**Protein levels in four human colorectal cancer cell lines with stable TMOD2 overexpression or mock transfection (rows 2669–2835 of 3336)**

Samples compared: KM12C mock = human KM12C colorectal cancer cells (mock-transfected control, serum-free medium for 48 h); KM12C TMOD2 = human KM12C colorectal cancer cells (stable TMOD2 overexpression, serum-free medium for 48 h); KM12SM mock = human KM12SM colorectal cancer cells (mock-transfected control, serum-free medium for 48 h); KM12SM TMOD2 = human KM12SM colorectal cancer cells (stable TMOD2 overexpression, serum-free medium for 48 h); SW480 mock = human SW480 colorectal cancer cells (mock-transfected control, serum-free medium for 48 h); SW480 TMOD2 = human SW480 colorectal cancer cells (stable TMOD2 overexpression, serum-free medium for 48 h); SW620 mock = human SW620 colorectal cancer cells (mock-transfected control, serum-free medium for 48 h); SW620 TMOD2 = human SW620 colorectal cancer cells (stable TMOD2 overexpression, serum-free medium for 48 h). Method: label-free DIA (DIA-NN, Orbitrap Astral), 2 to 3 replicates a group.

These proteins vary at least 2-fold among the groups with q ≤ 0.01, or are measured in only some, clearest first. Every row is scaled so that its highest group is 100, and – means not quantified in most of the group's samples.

| Gene name | Accession | Protein | KM12C mock | KM12C TMOD2 | KM12SM mock | KM12SM TMOD2 | SW480 mock | SW480 TMOD2 | SW620 mock | SW620 TMOD2 |
| --- | --- | --- | --- | --- | --- | --- | --- | --- | --- | --- |
| POLR3G | O15318 | DNA-directed RNA polymerase III subunit RPC7 | 89 | 100 | 65 | 92 | 81 | 69 | 40 | 29 |
| XXYLT1 | Q8NBI6 | Xyloside xylosyltransferase 1 | 40 | 38 | 35 | 33 | 32 | 31 | 100 | 56 |
| REG4 | Q9BYZ8 | Regenerating islet-derived protein 4 | 100 | 64 | 41 | 68 | – | – | – | – |
| TAMM41 | Q96BW9 | Phosphatidate cytidylyltransferase, mitochondrial | 74 | 76 | 78 | 100 | 48 | 47 | 36 | 56 |
| ABCB6 | Q9NP58 | ATP-binding cassette sub-family B member 6 | 37 | 55 | 39 | 27 | 62 | 100 | 41 | 38 |
| SOWAHC | Q53LP3 | Ankyrin repeat domain-containing protein SOWAHC | 61 | 63 | 43 | 57 | 93 | 100 | 30 | 32 |
| Q6ZSR9 | Q6ZSR9 | Uncharacterized protein FLJ45252 | 36 | 24 | 88 | 54 | 77 | 100 | 96 | 54 |
| MRPL9 | Q9BYD2 | Large ribosomal subunit protein bL9m | 100 | 80 | 66 | 60 | 43 | 52 | 99 | 78 |
| OARD1 | Q9Y530 | ADP-ribose glycohydrolase OARD1 | 100 | 65 | 89 | 92 | 79 | 55 | 48 | 56 |
| ZC3H11A | O75152 | Zinc finger CCCH domain-containing protein 11A | 100 | 95 | 70 | 50 | 83 | 95 | 84 | 89 |
| SGO2 | Q562F6 | Shugoshin 2 | 29 | 63 | – | – | 100 | 99 | 65 | 73 |
| ARIH1 | Q9Y4X5 | E3 ubiquitin-protein ligase ARIH1 | 84 | 87 | 67 | 43 | 98 | 83 | 97 | 100 |
| SDCBP2 | Q9H190 | Syntenin-2 | 66 | 100 | 22 | – | 25 | – | 96 | 60 |
| ZNF217 | O75362 | Zinc finger protein 217 | 73 | 67 | 93 | 100 | 66 | 83 | 53 | 28 |
| PISD | Q9UG56 | Phosphatidylserine decarboxylase proenzyme, mitochondrial | 72 | 76 | 100 | 79 | 66 | 54 | 45 | 35 |
| VWA2 | Q5GFL6 | von Willebrand factor A domain-containing protein 2 | – | – | – | – | 80 | 100 | 51 | 22 |
| SSH3 | Q8TE77 | Protein phosphatase Slingshot homolog 3 | 100 | 80 | 52 | 74 | 65 | 77 | 46 | 59 |
| FAAH | O00519 | Fatty-acid amide hydrolase 1 | 74 | 100 | 59 | 90 | 35 | 44 | 67 | 52 |
| KAT7 | O95251 | Histone acetyltransferase KAT7 | 35 | 28 | 29 | 50 | 81 | 100 | 41 | 37 |
| RHOG | P84095 | Rho-related GTP-binding protein RhoG | 61 | 60 | 31 | 43 | 52 | 42 | 100 | 82 |
| ZNF24 | P17028 | Zinc finger protein 24 | 100 | 82 | 87 | 88 | 57 | 32 | 43 | 49 |
| WDR76 | Q9H967 | WD repeat-containing protein 76 | 34 | 40 | 37 | 43 | 53 | 32 | 100 | 89 |
| RHOF | Q9HBH0 | Rho-related GTP-binding protein RhoF | 74 | 96 | 81 | 76 | 100 | 48 | 62 | 46 |
| RPS6KA5 | O75582 | Ribosomal protein S6 kinase alpha-5 | 48 | 38 | 54 | 74 | 100 | 85 | 43 | 30 |
| COL6A1 | P12109 | Collagen alpha-1(VI) chain | 100 | 58 | 93 | 35 | 58 | 43 | 61 | 57 |
| KCNN4 | O15554 | Intermediate conductance calcium-activated potassium channel protein 4 | 92 | 64 | 33 | 100 | 36 | 25 | – | – |
| TTPA | P49638 | Alpha-tocopherol transfer protein | 23 | – | – | – | 59 | 100 | – | 22 |
| MTFR1 | Q15390 | Mitochondrial fission regulator 1 | 45 | 60 | 100 | 71 | 28 | 31 | 46 | 37 |
| AGTPBP1 | Q9UPW5 | Cytosolic carboxypeptidase 1 | 78 | 67 | 63 | 100 | 68 | 43 | – | 27 |
| CUX1 | P39880 | Homeobox protein cut-like 1 | 53 | 53 | 52 | 49 | 85 | 100 | 52 | 51 |
| TM9SF2 | Q99805 | Transmembrane 9 superfamily member 2 | 100 | 100 | 58 | 79 | 64 | 59 | 61 | 50 |
| MICOS13 | Q5XKP0 | MICOS complex subunit MIC13 | 100 | 88 | 64 | 92 | 85 | 68 | 47 | 62 |
| CHN1 | P15882 | N-chimaerin | – | – | – | 31 | 100 | 60 | 60 | 50 |
| ITGA7 | Q13683 | Integrin alpha-7 | – | – | – | – | 27 | 65 | 49 | 100 |
| TNFAIP8 | O95379 | Tumor necrosis factor alpha-induced protein 8 | 34 | 49 | 100 | 56 | 28 | 42 | 37 | 30 |
| SGTB | Q96EQ0 | Small glutamine-rich tetratricopeptide repeat-containing protein beta | 35 | 68 | 87 | 100 | 100 | 86 | 56 | 68 |
| NELFE | P18615 | Negative elongation factor E | 42 | 51 | 44 | 51 | 84 | 91 | 84 | 100 |
| FECH | P22830 | Ferrochelatase, mitochondrial | 54 | 81 | 97 | 100 | 28 | 45 | 25 | 27 |
| TTC33 | Q6PID6 | Tetratricopeptide repeat protein 33 | 100 | 67 | 99 | 60 | 54 | 46 | 35 | 52 |
| STX5 | Q13190 | Syntaxin-5 | 67 | 69 | 80 | 100 | 50 | 59 | 60 | 60 |
| LAMC2 | Q13753 | Laminin subunit gamma-2 | 66 | 50 | 63 | – | 100 | 55 | 23 | 26 |
| TIA1 | P31483 | Cytotoxic granule associated RNA binding protein TIA1 | 65 | 49 | 41 | 46 | 68 | 70 | 85 | 100 |
| BRF2 | Q9HAW0 | Transcription factor IIIB 50 kDa subunit | – | 89 | – | 79 | 97 | – | 22 | 100 |
| IRF2BP2 | Q7Z5L9 | Interferon regulatory factor 2-binding protein 2 | 44 | 56 | 57 | 53 | 59 | 51 | 100 | 71 |
| SFT2D3 | Q587I9 | Vesicle transport protein SFT2C | 90 | 100 | 39 | 32 | 68 | 52 | 55 | 38 |
| CFL2 | Q9Y281 | Cofilin-2 | 28 | 51 | 37 | 35 | 100 | 97 | 24 | – |
| FAM133B | Q5BKY9 | Protein FAM133B | 57 | 49 | 56 | 60 | 100 | 98 | 48 | 62 |
| MTIF2 | P46199 | Translation initiation factor IF-2, mitochondrial | 100 | 85 | 65 | 76 | 53 | 54 | 49 | 58 |
| GTPBP6 | O43824 | Putative GTP-binding protein 6 | 72 | 63 | 48 | 73 | 94 | 100 | 85 | 77 |
| BCKDK | O14874 | Branched-chain alpha-ketoacid dehydrogenase kinase | 68 | 57 | 100 | 86 | 34 | 42 | 31 | 39 |
| ADGRE5 | P48960 | Adhesion G protein-coupled receptor E5 | 51 | 56 | 100 | 47 | 70 | 69 | 59 | 62 |
| FBXO4 | Q9UKT5 | F-box only protein 4 | 51 | 37 | 31 | 57 | 41 | 39 | 67 | 100 |
| BSCL2 | Q96G97 | Seipin | 23 | 34 | 45 | 29 | 100 | 81 | 36 | 58 |
| NRBP2 | Q9NSY0 | Nuclear receptor-binding protein 2 | 100 | 27 | 70 | 50 | – | 41 | – | – |
| TOX4 | O94842 | TOX high mobility group box family member 4 | 50 | 38 | 34 | 50 | 100 | 91 | 74 | 94 |
| LYRM7 | Q5U5X0 | Complex III assembly factor LYRM7 | 91 | 65 | 86 | 100 | 54 | 45 | 47 | 36 |
| CPTP | Q5TA50 | Ceramide-1-phosphate transfer protein | 82 | 100 | 61 | 39 | 58 | 81 | 57 | 58 |
| PEA15 | Q15121 | Astrocytic phosphoprotein PEA-15 | 41 | 61 | 42 | 43 | 100 | 88 | 44 | 41 |
| ACTR8 | Q9H981 | Actin-related protein 8 | 51 | 63 | 44 | 42 | 100 | 85 | 91 | 78 |
| NDUFS6 | O75380 | NADH dehydrogenase [ubiquinone] iron-sulfur protein 6, mitochondrial | 46 | 56 | 39 | 62 | 71 | 64 | 100 | 78 |
| TXNDC12 | O95881 | Thioredoxin domain-containing protein 12 | 46 | 77 | 78 | 56 | 54 | 64 | 100 | 55 |
| ST7 | Q9NRC1 | Suppressor of tumorigenicity 7 protein | 45 | 34 | 39 | 36 | 58 | 51 | 100 | 87 |
| RFX1 | P22670 | MHC class II regulatory factor RFX1 | 34 | 65 | 83 | 82 | 86 | 88 | 90 | 100 |
| MCUB | Q9NWR8 | Calcium uniporter regulatory subunit MCUb, mitochondrial | 65 | 95 | 100 | 67 | 60 | 48 | 27 | 50 |
| ADRM1 | Q16186 | Proteasomal ubiquitin receptor ADRM1 | 71 | 67 | 60 | 47 | 91 | 100 | 71 | 72 |
| FZD7 | O75084 | Frizzled-7 | 24 | 26 | 34 | 23 | 81 | 100 | – | – |
| XIAP | P98170 | E3 ubiquitin-protein ligase XIAP | 55 | 58 | 52 | 44 | 57 | 57 | 100 | 90 |
| THAP11 | Q96EK4 | THAP domain-containing protein 11 | 47 | 47 | 45 | 44 | 53 | 41 | 94 | 100 |
| ESRP2 | Q9H6T0 | Epithelial splicing regulatory protein 2 | 50 | 49 | 62 | 65 | 76 | 70 | 100 | 85 |
| PPP2R5E | Q16537 | Serine/threonine-protein phosphatase 2A 56 kDa regulatory subunit epsilon isoform | 77 | 59 | 100 | 85 | 51 | 47 | 60 | 74 |
| ANKRD27 | Q96NW4 | Ankyrin repeat domain-containing protein 27 | 75 | 66 | 88 | 100 | 39 | 56 | 41 | 36 |
| PIAS4 | Q8N2W9 | E3 SUMO-protein ligase PIAS4 | 97 | 69 | 48 | 32 | 94 | 63 | 73 | 100 |
| VPS16 | Q9H269 | Vacuolar protein sorting-associated protein 16 homolog | 74 | 79 | 50 | 54 | 81 | 79 | 100 | 99 |
| DAP | P51397 | Death-associated protein 1 | 40 | 40 | 30 | 46 | 93 | 100 | 96 | 52 |
| TOLLIP | Q9H0E2 | Toll-interacting protein | 70 | 67 | 42 | 76 | 95 | 59 | 100 | 66 |
| BRMS1 | Q9HCU9 | Breast cancer metastasis-suppressor 1 | 47 | 27 | 63 | 100 | 42 | 54 | 49 | 38 |
| KTI12 | Q96EK9 | Protein KTI12 homolog | 79 | 82 | 47 | 52 | 95 | 90 | 94 | 100 |
| CHCHD1 | Q96BP2 | Small ribosomal subunit protein mS37 | 100 | 80 | 72 | 72 | 31 | 32 | 57 | 57 |
| STX2 | P32856 | Syntaxin-2 | 68 | 80 | 71 | 100 | 26 | 31 | 47 | 46 |
| PNKD | Q8N490 | Probable thioesterase PNKD | 83 | 77 | 53 | 67 | 66 | 100 | 43 | 42 |
| C4A/C4B | P0C0L4 | Complement C4-A | 39 | 65 | 98 | 100 | 49 | 43 | 59 | 30 |
| SF3B5 | Q9BWJ5 | Splicing factor 3B subunit 5 | 43 | 66 | 46 | 64 | 61 | 54 | 100 | 83 |
| PCCB | P05166 | Propionyl-CoA carboxylase beta chain, mitochondrial | 73 | 76 | 68 | 100 | 44 | 59 | 69 | 69 |
| EEPD1 | Q7L9B9 | Endonuclease/exonuclease/phosphatase family domain-containing protein 1 | 55 | 43 | 77 | 57 | 50 | 57 | 89 | 100 |
| GPN1 | Q9HCN4 | GPN-loop GTPase 1 | 44 | 53 | 34 | 46 | 100 | 79 | 65 | 77 |
| NECTIN3 | Q9NQS3 | Nectin-3 | 62 | 100 | – | 28 | – | – | – | – |
| ZC3HC1 | Q86WB0 | Zinc finger C3HC-type protein 1 | 45 | 60 | 45 | 56 | 86 | 100 | 67 | 62 |
| CHPF2 | Q9P2E5 | Chondroitin sulfate glucuronyltransferase | 82 | 100 | 54 | 28 | 49 | 44 | 93 | 48 |
| RBBP9 | O75884 | Serine hydrolase RBBP9 | 95 | 99 | 78 | 89 | 44 | 90 | 99 | 100 |
| TANGO6 | Q9C0B7 | Transport and Golgi organization protein 6 homolog | 39 | 44 | 67 | 71 | 81 | 42 | 94 | 100 |
| PACSIN3 | Q9UKS6 | Protein kinase C and casein kinase substrate in neurons protein 3 | 61 | 48 | 54 | 63 | 100 | 80 | 80 | 93 |
| CEP350 | Q5VT06 | Centrosome-associated protein 350 | 79 | 66 | 58 | 28 | 65 | 91 | 63 | 100 |
| NOL4L | Q96MY1 | Nucleolar protein 4-like | 80 | 63 | 97 | 100 | 43 | 55 | 66 | 48 |
| TBC1D2 | Q9BYX2 | TBC1 domain family member 2A | 67 | 49 | 52 | 87 | 58 | 100 | – | 29 |
| TIMMDC1 | Q9NPL8 | Complex I assembly factor TIMMDC1, mitochondrial | 89 | 100 | 80 | 58 | 48 | 33 | 50 | 52 |
| TRIO | O75962 | Triple functional domain protein | 60 | 45 | 42 | 61 | 53 | 83 | 89 | 100 |
| HAUS5 | O94927 | HAUS augmin-like complex subunit 5 | 54 | 47 | 58 | 31 | 99 | 100 | 84 | 81 |
| SPN | P16150 | Leukosialin | – | – | – | – | – | – | 40 | 100 |
| CDH3 | P22223 | Cadherin-3 | 32 | 52 | 53 | 100 | 45 | 48 | – | – |
| TP53I3 | Q53FA7 | Quinone oxidoreductase PIG3 | 73 | 46 | 47 | 51 | 49 | 57 | 100 | 68 |
| STARD7 | Q9NQZ5 | StAR-related lipid transfer protein 7, mitochondrial | 100 | 98 | 45 | 42 | 82 | 96 | 68 | 74 |
| VRK3 | Q8IV63 | Serine/threonine-protein kinase VRK3 | 46 | 65 | 63 | 100 | 51 | 57 | 36 | 27 |
| TMEM68 | Q96MH6 | DGAT1/2-independent enzyme synthesizing storage lipids | 42 | 51 | 84 | 43 | 36 | 62 | 80 | 100 |
| RAB23 | Q9ULC3 | Ras-related protein Rab-23 | 66 | 63 | 100 | 90 | 51 | 84 | 53 | 42 |
| HRAS | P01112 | GTPase HRas | 50 | 53 | 52 | 58 | 99 | 100 | 72 | 78 |
| DICER1 | Q9UPY3 | Endoribonuclease Dicer | 41 | 49 | 46 | 51 | 100 | 94 | 60 | 63 |
| FLOT1 | O75955 | Flotillin-1 | 53 | 42 | 51 | 62 | 47 | 71 | 100 | 86 |
| SMOC1 | Q9H4F8 | SPARC-related modular calcium-binding protein 1 | 74 | 45 | 94 | 100 | – | – | – | – |
| SCAF1 | Q9H7N4 | Splicing factor, arginine/serine-rich 19 | – | 31 | 53 | 100 | 69 | 70 | 58 | 40 |
| MED12 | Q93074 | Mediator of RNA polymerase II transcription subunit 12 | 56 | 53 | 39 | 55 | 100 | 92 | 85 | 69 |
| CPNE2 | Q96FN4 | Copine-2 | 25 | 35 | – | 27 | 31 | 59 | 51 | 100 |
| KCMF1 | Q9P0J7 | E3 ubiquitin-protein ligase KCMF1 | 62 | 46 | 28 | 38 | 100 | 55 | 49 | 63 |
| TOMM22 | Q9NS69 | Mitochondrial import receptor subunit TOM22 homolog | 84 | 100 | 66 | 51 | 57 | 46 | 86 | 84 |
| LYPLA2 | O95372 | Acyl-protein thioesterase 2 | 100 | 73 | 77 | 72 | 36 | 48 | 49 | 36 |
| RPL7L1 | Q6DKI1 | Ribosomal protein uL30-like | 55 | 65 | 61 | 45 | 89 | 100 | 53 | 73 |
| C8orf76 | Q96K31 | Uncharacterized protein C8orf76 | 23 | 43 | 38 | 60 | 100 | 68 | – | 32 |
| ARHGEF38 | Q9NXL2 | Rho guanine nucleotide exchange factor 38 | 100 | 51 | 52 | 52 | 22 | – | – | 25 |
| KLHL9 | Q9P2J3 | Kelch-like protein 9 | 99 | 68 | 83 | 100 | – | 59 | 46 | 27 |
| LRIG1 | Q96JA1 | Leucine-rich repeats and immunoglobulin-like domains protein 1 | 61 | 50 | 49 | 100 | 29 | 54 | 54 | – |
| ADCY6 | O43306 | Adenylate cyclase type 6 | 86 | – | 31 | 100 | – | 52 | 47 | – |
| PRORP | O15091 | Mitochondrial ribonuclease P catalytic subunit | 97 | 99 | 100 | 71 | 49 | 64 | 83 | 87 |
| CADM4 | Q8NFZ8 | Cell adhesion molecule 4 | – | – | – | – | 100 | 82 | – | 29 |
| FAM210A | Q96ND0 | Protein FAM210A | 48 | 47 | 61 | 52 | 100 | 75 | 85 | 77 |
| AMFR | Q9UKV5 | E3 ubiquitin-protein ligase AMFR | 61 | 71 | 88 | 42 | 58 | 96 | 86 | 100 |
| DDHD2 | O94830 | Triacylglycerol hydrolase DDHD2 | 66 | 64 | 82 | 100 | 47 | 34 | 41 | 69 |
| LDB1 | Q86U70 | LIM domain-binding protein 1 | 100 | 74 | 88 | 73 | 43 | 33 | 63 | 84 |
| NF1 | P21359 | Neurofibromin | 35 | 32 | 49 | 35 | 86 | 100 | 60 | 66 |
| MON1B | Q7L1V2 | Vacuolar fusion protein MON1 homolog B | 40 | 47 | 79 | 90 | 61 | 50 | 100 | 90 |
| GALT | P07902 | Galactose-1-phosphate uridylyltransferase | 85 | 70 | 48 | 34 | 100 | 86 | 55 | 73 |
| ATP6AP1 | Q15904 | V-type proton ATPase subunit S1 | 71 | 67 | 54 | 48 | 100 | 91 | 56 | 78 |
| PARS2 | Q7L3T8 | Probable proline--tRNA ligase, mitochondrial | 100 | 85 | 80 | 91 | 50 | 42 | 66 | 64 |
| ZMYND8 | Q9ULU4 | MYND-type zinc finger-containing chromatin reader ZMYND8 | 45 | 56 | 62 | 57 | 87 | 100 | 79 | 94 |
| FEM1B | Q9UK73 | Protein fem-1 homolog B | 55 | 77 | 24 | 36 | 100 | 44 | 71 | 68 |
| FASTKD3 | Q14CZ7 | FAST kinase domain-containing protein 3, mitochondrial | 23 | 100 | 96 | 40 | 47 | 52 | 62 | 74 |
| FMC1 | Q96HJ9 | Protein FMC1 homolog | 84 | 97 | 84 | 100 | 46 | 44 | 61 | 43 |
| LAMB3 | Q13751 | Laminin subunit beta-3 | 100 | 80 | 81 | 41 | 46 | 56 | 43 | 45 |
| UVRAG | Q9P2Y5 | UV radiation resistance-associated gene protein | 55 | 42 | 29 | 47 | 83 | 95 | 85 | 100 |
| ZCCHC8 | Q6NZY4 | Zinc finger CCHC domain-containing protein 8 | 81 | 92 | 96 | 100 | 55 | 73 | 72 | 46 |
| TUBE1 | Q9UJT0 | Tubulin epsilon chain | 72 | 53 | 100 | 83 | 28 | 56 | 38 | 74 |
| DHRS3 | O75911 | Short-chain dehydrogenase/reductase 3 | 61 | 53 | 100 | 57 | 78 | 71 | 27 | 76 |
| MAN1B1 | Q9UKM7 | Endoplasmic reticulum mannosyl-oligosaccharide 1,2-alpha-mannosidase | 75 | 100 | 89 | 66 | 50 | 41 | 40 | 41 |
| BARD1 | Q99728 | BRCA1-associated RING domain protein 1 | 59 | 91 | 84 | 73 | 84 | 100 | 31 | 44 |
| TCP11L1 | Q9NUJ3 | T-complex protein 11-like protein 1 | – | 23 | – | – | 89 | 100 | 49 | 51 |
| CIC | Q96RK0 | Protein capicua homolog | 28 | 63 | 61 | 70 | 92 | 78 | 100 | 100 |
| FAM120B | Q96EK7 | Constitutive coactivator of peroxisome proliferator-activated receptor gamma | 87 | 100 | 87 | 74 | 82 | 69 | 54 | 39 |
| RRAGA | Q7L523 | Ras-related GTP-binding protein A | 59 | 60 | 41 | 54 | 100 | 94 | 58 | 57 |
| MRPL20 | Q9BYC9 | Large ribosomal subunit protein bL20m | 100 | 60 | 45 | 38 | 34 | 48 | 41 | 58 |
| PLK1 | P53350 | Serine/threonine-protein kinase PLK1 | 50 | 75 | 90 | 48 | 81 | 74 | 67 | 100 |
| PPP4R1 | Q8TF05 | Serine/threonine-protein phosphatase 4 regulatory subunit 1 | 59 | 55 | 43 | 49 | 100 | 96 | 74 | 86 |
| BCL10 | O95999 | B-cell lymphoma/leukemia 10 | 65 | 62 | 65 | 38 | 100 | 69 | 95 | 75 |
| NOP53 | Q9NZM5 | Ribosome biogenesis protein NOP53 | 93 | 83 | 62 | 48 | 64 | 68 | 77 | 100 |
| VILL | O15195 | Villin-like protein | 70 | 100 | 78 | 58 | 27 | – | – | 63 |
| HEXIM2 | Q96MH2 | Protein HEXIM2 | 36 | 46 | 91 | 100 | 55 | 44 | – | 26 |
| TMEM205 | Q6UW68 | Transmembrane protein 205 | 54 | 83 | 84 | 100 | 86 | 80 | 44 | 34 |
| FN1 | P02751 | Fibronectin | 48 | 78 | 100 | 66 | 31 | 42 | 44 | – |
| TRIM24 | O15164 | Transcription intermediary factor 1-alpha | 55 | 64 | 49 | 60 | 77 | 95 | 88 | 100 |
| MTA3 | Q9BTC8 | Metastasis-associated protein MTA3 | 42 | 48 | 52 | 66 | 43 | 100 | 35 | 57 |
| TYW1 | Q9NV66 | S-adenosyl-L-methionine-dependent tRNA 4-demethylwyosine synthase TYW1 | 43 | 37 | 57 | 100 | 68 | 60 | 68 | 84 |
| ABT1 | Q9ULW3 | Activator of basal transcription 1 | 53 | 63 | 63 | 45 | 96 | 85 | 94 | 100 |
| FA2H | Q7L5A8 | Fatty acid 2-hydroxylase | 86 | 88 | 100 | 95 | – | – | 41 | 60 |
| ARHGAP5 | Q13017 | Rho GTPase-activating protein 5 | 84 | 85 | 100 | 87 | 50 | 48 | 80 | 95 |
| NR2C2 | P49116 | Nuclear receptor subfamily 2 group C member 2 | 31 | 43 | 41 | 31 | 94 | 100 | 79 | 72 |
| PNMA1 | Q8ND90 | Paraneoplastic antigen Ma1 | – | – | 58 | 100 | 77 | 71 | 50 | 32 |
| DYNLT3 | P51808 | Dynein light chain Tctex-type 3 | 66 | 63 | 100 | 72 | 37 | 38 | 55 | 45 |
| MRPL35 | Q9NZE8 | Large ribosomal subunit protein bL35m | 100 | 91 | 70 | 77 | 43 | 62 | 70 | 72 |
| KLHDC4 | Q8TBB5 | Kelch domain-containing protein 4 | 79 | 94 | 100 | 91 | 48 | 37 | 69 | 85 |
| AP3B2 | Q13367 | AP-3 complex subunit beta-2 | – | – | – | – | 50 | 100 | – | – |